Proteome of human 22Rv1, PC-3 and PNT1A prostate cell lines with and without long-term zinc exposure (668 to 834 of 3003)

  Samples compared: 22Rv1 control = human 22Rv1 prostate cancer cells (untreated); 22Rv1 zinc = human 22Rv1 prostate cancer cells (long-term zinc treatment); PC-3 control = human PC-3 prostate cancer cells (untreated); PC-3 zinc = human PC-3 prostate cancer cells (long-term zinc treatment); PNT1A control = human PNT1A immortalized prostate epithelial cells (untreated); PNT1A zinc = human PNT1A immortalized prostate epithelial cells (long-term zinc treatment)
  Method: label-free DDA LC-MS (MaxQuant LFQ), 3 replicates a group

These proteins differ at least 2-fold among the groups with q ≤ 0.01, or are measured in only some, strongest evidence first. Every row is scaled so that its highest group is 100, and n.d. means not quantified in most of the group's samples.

| gene | description | 22Rv1 control | 22Rv1 zinc | PC-3 control | PC-3 zinc | PNT1A control | PNT1A zinc |
| --- | --- | --- | --- | --- | --- | --- | --- |
| DGAT1 | Diacylglycerol O-acyltransferase 1 | 10 | 35 | 85 | 100 | 7 | n.d. |
| UACA | Uveal autoantigen with coiled-coil domains and ankyrin repeats | 17 | 25 | 19 | 14 | 100 | 91 |
| GPD1L | Glycerol-3-phosphate dehydrogenase 1-like protein | 75 | 83 | 100 | 66 | n.d. | 17 |
| SUPT16H | FACT complex subunit SPT16 | 59 | 43 | 56 | 31 | 100 | 97 |
| ARHGDIB | Rho GDP-dissociation inhibitor 2 | n.d. | n.d. | 9 | 8 | 55 | 100 |
| RETSAT | All-trans-retinol 13,14-reductase | 7 | 11 | 86 | 100 | n.d. | 10 |
| HPF1 | Histone PARylation factor 1 | 27 | 14 | 16 | 17 | 100 | 51 |
| IFRD1 | Interferon-related developmental regulator 1 | 22 | 100 | 7 | 27 | 9 | n.d. |
| SMARCA2 | SWI/SNF-related matrix-associated actin-dependent regulator of chromatin subfamily A member 2 | 85 | 100 | 23 | 19 | 10 | 17 |
| EPDR1 | Mammalian ependymin-related protein 1 | 27 | 55 | 29 | 100 | 9 | 23 |
| MTCH2 | Mitochondrial carrier homolog 2 | 100 | 90 | 68 | 74 | 27 | 28 |
| TMPO | Lamina-associated polypeptide 2, isoform alpha | 100 | 85 | 28 | 35 | 89 | 68 |
| RBM15B | Putative RNA-binding protein 15B | 100 | 77 | 32 | 26 | 19 | 10 |
| UBE2Z | Ubiquitin-conjugating enzyme E2 Z | 34 | 27 | 100 | 57 | 85 | 80 |
| YTHDC2 | 3'-5' RNA helicase YTHDC2 | 72 | 97 | 34 | 13 | 64 | 100 |
| C4B/C4A | Complement C4-B | 6 | 7 | 8 | 6 | 100 | 9 |
| SSH3 | Protein phosphatase Slingshot homolog 3 | 100 | 90 | 38 | 71 | 12 | 20 |
| CARS1 | Cysteine--tRNA ligase, cytoplasmic | 41 | 51 | 90 | 100 | 24 | 30 |
| TIMM8A | Mitochondrial import inner membrane translocase subunit Tim8 A | 39 | 48 | 76 | 100 | 20 | 27 |
| NCAPD3 | Condensin-2 complex subunit D3 | 15 | 19 | 7 | n.d. | 100 | 86 |
| ITM2C | Integral membrane protein 2C | n.d. | 100 | n.d. | 5 | n.d. | 9 |
| TRIM24 | Transcription intermediary factor 1-alpha | 100 | 78 | 16 | 26 | 30 | 33 |
| MAOB | Amine oxidase [flavin-containing] B | 100 | 72 | n.d. | 10 | n.d. | 46 |
| NNT | NAD(P) transhydrogenase, mitochondrial | 29 | 23 | 28 | 29 | 100 | 52 |
| SLBP | Histone RNA hairpin-binding protein | 63 | 57 | 13 | 16 | 100 | 63 |
| VARS1 | Valine--tRNA ligase | 86 | 89 | 100 | 98 | 37 | 35 |
| SACM1L | Phosphatidylinositol-3-phosphatase SAC1 | 90 | 100 | 94 | 83 | 38 | 32 |
| AMOTL2 | Angiomotin-like protein 2 | n.d. | n.d. | 9 | 19 | 100 | 80 |
| CPNE2 | Copine-2 | 20 | 10 | n.d. | 16 | 63 | 100 |
| CDC37 | Hsp90 co-chaperone Cdc37 | 44 | 39 | 99 | 100 | 30 | 35 |
| PKP2 | Plakophilin-2 | 39 | 36 | 20 | 25 | 100 | 23 |
| NBR1 | Next to BRCA1 gene 1 protein | 11 | 100 | n.d. | 10 | 11 | 7 |
| PLAT | Tissue-type plasminogen activator | n.d. | n.d. | 100 | n.d. | 4 | n.d. |
| LRBA | Lipopolysaccharide-responsive and beige-like anchor protein | 100 | 95 | 52 | 53 | 40 | 25 |
| DNAJB4 | DnaJ homolog subfamily B member 4 | n.d. | 13 | n.d. | 12 | 100 | 43 |
| SRI | Sorcin | 28 | 31 | 41 | 100 | 30 | 35 |
| XAB2 | Pre-mRNA-splicing factor SYF1 | 97 | 91 | 36 | 18 | 100 | 92 |
| SLFN5 | Schlafen family member 5 | 12 | n.d. | 52 | 100 | 48 | 33 |
| TMX4 | Thioredoxin-related transmembrane protein 4 | 29 | 15 | 75 | 61 | 100 | 96 |
| DDI2 | Protein DDI1 homolog 2 | 100 | 97 | 25 | 34 | 17 | 13 |
| EXD2 | Exonuclease 3'-5' domain-containing protein 2 | 22 | 16 | 73 | 100 | 20 | 11 |
| GORASP2 | Golgi reassembly-stacking protein 2 | 28 | 25 | 100 | 91 | 75 | 71 |
| UAP1 | UDP-N-acetylhexosamine pyrophosphorylase | 16 | 17 | 100 | 81 | 27 | 63 |
| ARG2 | Arginase-2, mitochondrial | 100 | 34 | 23 | 7 | 44 | 31 |
| EZR | Ezrin | 36 | 29 | 71 | 100 | 98 | 80 |
| SAMHD1 | Deoxynucleoside triphosphate triphosphohydrolase SAMHD1 | 21 | 20 | 33 | 49 | 100 | 60 |
| ABCC3 | ATP-binding cassette sub-family C member 3 | n.d. | n.d. | 55 | 100 | 15 | 32 |
| ATP5MJ | ATP synthase F(0) complex subunit j, mitochondrial | 75 | 100 | 31 | 54 | 21 | 35 |
| FARSA | Phenylalanine--tRNA ligase alpha subunit | 69 | 80 | 95 | 100 | 29 | 45 |
| PTGFRN | Prostaglandin F2 receptor negative regulator | 12 | 32 | n.d. | 57 | 100 | 73 |
| SSRP1 | FACT complex subunit SSRP1 | 62 | 48 | 59 | 33 | 100 | 98 |
| TIMM9 | Mitochondrial import inner membrane translocase subunit Tim9 | 33 | 30 | 94 | 100 | 26 | 23 |
| ATL3 | Atlastin-3 | 68 | 100 | 76 | 77 | 39 | 28 |
| PYM1 | Partner of Y14 and mago | 100 | 74 | 26 | 34 | 41 | 38 |
| STK10 | Serine/threonine-protein kinase 10 | 11 | 24 | 70 | 47 | 33 | 100 |
| MORF4L1 | Mortality factor 4-like protein 1 | 61 | 39 | 28 | 17 | 91 | 100 |
| TRADD | Tumor necrosis factor receptor type 1-associated DEATH domain protein | 20 | 13 | 100 | 99 | 51 | 56 |
| PDIA5 | Protein disulfide-isomerase A5 | 57 | 55 | 89 | 100 | 21 | 30 |
| GINS4 | DNA replication complex GINS protein SLD5 | 58 | 55 | 19 | 24 | 95 | 100 |
| CRYBG1 | Beta/gamma crystallin domain-containing protein 1 | 3 | n.d. | 8 | 100 | 86 | 3 |
| PDCD4 | Programmed cell death protein 4 | 100 | 66 | 38 | 40 | 22 | 14 |
| ARAP3 | Arf-GAP with Rho-GAP domain, ANK repeat and PH domain-containing protein 3 | n.d. | n.d. | 6 | 14 | 96 | 100 |
| RAB3GAP1 | Rab3 GTPase-activating protein catalytic subunit | 28 | 31 | 71 | 100 | 78 | 66 |
| TIMMDC1 | Complex I assembly factor TIMMDC1, mitochondrial | 37 | 32 | 100 | 64 | 11 | 14 |
| PBXIP1 | Pre-B-cell leukemia transcription factor-interacting protein 1 | n.d. | 17 | 71 | 100 | 58 | 94 |
| GUSB | Beta-glucuronidase | 28 | 37 | 9 | 38 | 59 | 100 |
| CS | Citrate synthase, mitochondrial | 100 | 97 | 58 | 61 | 38 | 32 |
| GSTO1 | Glutathione S-transferase omega-1 | 33 | 30 | 45 | 42 | 81 | 100 |
| KIF21A | Kinesin-like protein KIF21A | 100 | 67 | 16 | 25 | 7 | 6 |
| CDK2 | Cyclin-dependent kinase 2 | 77 | 66 | 23 | 8 | 100 | 91 |
| CREG1 | Protein CREG1 | 65 | 100 | 15 | 52 | 40 | 52 |
| LSR | Lipolysis-stimulated lipoprotein receptor | 100 | 98 | 14 | 54 | 50 | 54 |
| ILK | Scaffold protein ILK | 26 | 29 | 100 | 99 | 94 | 81 |
| ATP5F1A | ATP synthase F(1) complex subunit alpha, mitochondrial | 92 | 100 | 55 | 61 | 32 | 35 |
| ATG4B | Cysteine protease ATG4B | 42 | 37 | 24 | 14 | 77 | 100 |
| ATP5F1B | ATP synthase F(1) complex subunit beta, mitochondrial | 91 | 100 | 56 | 60 | 31 | 34 |
| TLE3 | Transducin-like enhancer protein 3 | 100 | 62 | n.d. | 15 | 53 | 37 |
| RAB8B | Ras-related protein Rab-8B | 13 | 17 | 56 | 35 | 67 | 100 |
| HAX1 | HCLS1-associated protein X-1 | 100 | 85 | 77 | 75 | 20 | 32 |
| DUSP12 | Dual specificity protein phosphatase 12 | 15 | 18 | 51 | 100 | 61 | 59 |
| PIK3R4 | Phosphoinositide 3-kinase regulatory subunit 4 | 20 | 28 | 80 | 100 | 41 | 50 |
| HSPB1 | Heat shock protein beta-1 | 47 | 100 | 15 | 42 | 52 | 48 |
| MAVS | Mitochondrial antiviral-signaling protein | 36 | 27 | 100 | 81 | 57 | 74 |
| SEC23B | Protein transport protein Sec23B | 46 | 52 | 100 | 96 | 28 | 35 |
| PTPN1 | Tyrosine-protein phosphatase non-receptor type 1 | 29 | 38 | 39 | 36 | 66 | 100 |
| URM1 | Ubiquitin-related modifier 1 | 28 | 38 | 27 | 25 | 100 | 72 |
| SHMT1 | Serine hydroxymethyltransferase, cytosolic | 61 | 52 | 18 | 28 | 87 | 100 |
| AGPS | Alkyldihydroxyacetonephosphate synthase, peroxisomal | 27 | 33 | 100 | 91 | 82 | 76 |
| ARMCX3 | Armadillo repeat-containing X-linked protein 3 | 15 | 7 | 100 | 33 | 10 | 15 |
| RAB5A | Ras-related protein Rab-5A | 83 | 100 | 93 | 83 | 25 | 23 |
| TIMM29 | Mitochondrial import inner membrane translocase subunit Tim29 | 32 | 29 | 88 | 100 | 18 | 30 |
| MBD1 | Methyl-CpG-binding domain protein 1 | 100 | 81 | 12 | 30 | 27 | 34 |
| ERGIC2 | Endoplasmic reticulum-Golgi intermediate compartment protein 2 | 15 | 15 | 68 | 100 | 26 | 20 |
| VPS35L | VPS35 endosomal protein-sorting factor-like | n.d. | n.d. | 6 | n.d. | 45 | 100 |
| CROCC | Rootletin | 45 | 24 | 61 | 94 | 100 | 71 |
| RAB4A | Ras-related protein Rab-4A | 91 | 100 | 43 | 16 | 31 | 27 |
| PCDHB2 | Protocadherin beta-2 | 10 | 100 | n.d. | 3 | n.d. | 6 |
| PLS3 | Plastin-3 | 30 | 32 | 90 | 100 | 51 | 43 |
| ARL3 | ADP-ribosylation factor-like protein 3 | 59 | 70 | 34 | 26 | 100 | 80 |
| ST13/ST13P5/ST13P4 | Hsc70-interacting protein | 58 | 51 | 43 | 25 | 100 | 70 |
| NUMB | Protein numb homolog | 28 | 14 | 93 | 100 | 99 | 82 |
| RIN1 | Ras and Rab interactor 1 | n.d. | 10 | 100 | 73 | 23 | 50 |
| SAR1B | Small COPII coat GTPase SAR1B | 31 | 50 | 27 | 39 | 79 | 100 |
| CA2 | Carbonic anhydrase 2 | n.d. | 10 | n.d. | 100 | 42 | 66 |
| SLC44A2 | Choline transporter-like protein 2 | 43 | 56 | 17 | 100 | 25 | 25 |
| ESYT1 | Extended synaptotagmin-1 | 83 | 100 | 52 | 42 | 39 | 33 |
| APOL2 | Apolipoprotein L2 | n.d. | 9 | 8 | 14 | 92 | 100 |
| ECH1 | Delta(3,5)-Delta(2,4)-dienoyl-CoA isomerase, mitochondrial | 100 | 90 | 22 | 27 | 22 | 31 |
| CCDC50 | Coiled-coil domain-containing protein 50 | 16 | 13 | 100 | 22 | 34 | 32 |
| ANKFY1 | Rabankyrin-5 | 29 | 35 | 43 | 48 | 100 | 94 |
| FECH | Ferrochelatase, mitochondrial | 100 | 56 | 35 | 13 | 22 | 26 |
| SRP72 | Signal recognition particle subunit SRP72 | 44 | 32 | 100 | 64 | 59 | 49 |
| IFI16 | Gamma-interferon-inducible protein 16 | n.d. | 7 | 22 | 55 | 100 | 66 |
| PEX1 | Peroxisomal ATPase PEX1 | 91 | 100 | 19 | 34 | 39 | 33 |
| TACSTD2 | Tumor-associated calcium signal transducer 2 | n.d. | n.d. | n.d. | 100 | 7 | n.d. |
| TMEM70 | Transmembrane protein 70, mitochondrial | 37 | 56 | 100 | 64 | 25 | 32 |
| HLTF | Helicase-like transcription factor | 74 | 26 | 36 | 15 | 48 | 100 |
| XPO4 | Exportin-4 | 12 | 24 | 100 | 90 | 12 | 25 |
| SVIL | Supervillin | n.d. | n.d. | 36 | 100 | 14 | 18 |
| BCAM | Basal cell adhesion molecule | 12 | 8 | 7 | n.d. | 100 | 25 |
| SLC25A19 | Mitochondrial thiamine pyrophosphate carrier | 54 | 54 | 100 | 42 | 21 | 13 |
| MARK3 | MAP/microtubule affinity-regulating kinase 3 | 14 | 15 | 5 | 19 | 100 | 47 |
| OSBPL11 | Oxysterol-binding protein-related protein 11 | 22 | 20 | 25 | 33 | 82 | 100 |
| MCMBP | Mini-chromosome maintenance complex-binding protein | 100 | 89 | 11 | 33 | 53 | 65 |
| PRCP | Lysosomal Pro-X carboxypeptidase | 25 | 28 | 55 | 45 | 100 | 87 |
| TBC1D2 | TBC1 domain family member 2A | n.d. | n.d. | 10 | 9 | 48 | 100 |
| MOV10 | Helicase MOV-10 | 32 | 38 | 32 | 30 | 100 | 68 |
| CAP1 | Adenylyl cyclase-associated protein 1 | 32 | 36 | 68 | 43 | 67 | 100 |
| PARG | Poly(ADP-ribose) glycohydrolase | 28 | 25 | 93 | 100 | 17 | 35 |
| GMDS | GDP-mannose 4,6 dehydratase | 53 | 56 | 100 | 38 | 16 | 14 |
| DPP4 | Dipeptidyl peptidase 4 | 100 | n.d. | 37 | 18 | 7 | 10 |
| BPNT1 | 3'(2'),5'-bisphosphate nucleotidase 1 | 100 | 77 | 60 | 46 | 29 | 26 |
| MARS2 | Methionine--tRNA ligase, mitochondrial | 100 | 80 | 35 | 32 | 10 | 47 |
| FASN | Fatty acid synthase | 100 | 76 | 34 | 22 | 30 | 27 |
| AAMDC | Mth938 domain-containing protein | n.d. | n.d. | 24 | 11 | 100 | 67 |
| POLA2 | DNA polymerase alpha subunit B | 20 | 25 | 16 | 9 | 99 | 100 |
| TYMS | Thymidylate synthase | 7 | 11 | 10 | 7 | 56 | 100 |
| ALDH9A1 | 4-trimethylaminobutyraldehyde dehydrogenase | 85 | 100 | 42 | 44 | 30 | 36 |
| HDHD2 | Haloacid dehalogenase-like hydrolase domain-containing protein 2 | 100 | 68 | 20 | 20 | 25 | 29 |
| OASL | 2'-5'-oligoadenylate synthase-like protein | n.d. | 17 | 8 | 76 | 36 | 100 |
| SDSL | Serine dehydratase-like | 100 | 87 | 23 | 46 | 30 | 33 |
| COMMD8 | COMM domain-containing protein 8 | 43 | 43 | 37 | 19 | 100 | 57 |
| CDC42BPB | Serine/threonine-protein kinase MRCK beta | 29 | 26 | 67 | 74 | 100 | 99 |
| HACL1 | 2-hydroxyacyl-CoA lyase 1 | 100 | 84 | 90 | 74 | n.d. | 18 |
| KIF11 | Kinesin-like protein KIF11 | 8 | 13 | 6 | 9 | 49 | 100 |
| NR2C2AP | Nuclear receptor 2C2-associated protein | 83 | 100 | 53 | 59 | 21 | 29 |
| LGALS1 | Galectin-1 | 29 | 10 | 100 | 57 | 56 | 53 |
| EML2 | Echinoderm microtubule-associated protein-like 2 | 63 | 31 | 56 | 100 | 18 | 43 |
| GTPBP6 | Putative GTP-binding protein 6 | 100 | 88 | 17 | 12 | 46 | 36 |
| SNX5 | Sorting nexin-5 | 51 | 60 | 41 | 25 | 80 | 100 |
| ISG15 | Ubiquitin-like protein ISG15 | 57 | 66 | 41 | 100 | 12 | 17 |
| ASL | Argininosuccinate lyase | 35 | 39 | 18 | 30 | 83 | 100 |
| RO60 | RNA-binding protein RO60 | 100 | 83 | 30 | 30 | 54 | 52 |
| SNX24 | Sorting nexin-24 | n.d. | 20 | 23 | 35 | 90 | 100 |
| LRPAP1 | Alpha-2-macroglobulin receptor-associated protein | n.d. | 13 | 34 | 25 | 100 | 39 |
| EPRS1 | Bifunctional glutamate/proline--tRNA ligase | 77 | 94 | 70 | 100 | 38 | 34 |
| CYB5R3 | NADH-cytochrome b5 reductase 3 | 35 | 39 | 65 | 38 | 100 | 79 |
| GAA | Lysosomal alpha-glucosidase | 100 | 99 | 76 | 44 | 24 | 33 |
| TMED3 | Transmembrane emp24 domain-containing protein 3 | 100 | 98 | 51 | 29 | 14 | 12 |
| IPO8 | Importin-8 | 97 | 100 | 28 | 27 | 59 | 40 |
| TOMM70 | Mitochondrial import receptor subunit TOM70 | 67 | 67 | 100 | 90 | 33 | 38 |
| NAPA | Alpha-soluble NSF attachment protein | 100 | 98 | 35 | 30 | 64 | 49 |
| NT5C | 5'(3')-deoxyribonucleotidase, cytosolic type | 100 | 93 | 23 | 16 | 25 | 25 |
| STX6 | Syntaxin-6 | 28 | 100 | 13 | 13 | n.d. | 19 |
| NNMT | Nicotinamide N-methyltransferase | n.d. | n.d. | 31 | 75 | 100 | 83 |
| RAB11FIP5 | Rab11 family-interacting protein 5 | 21 | 27 | 93 | 100 | 30 | 39 |
| EIF2AK2 | Interferon-induced, double-stranded RNA-activated protein kinase | 31 | 32 | 58 | 98 | 100 | 78 |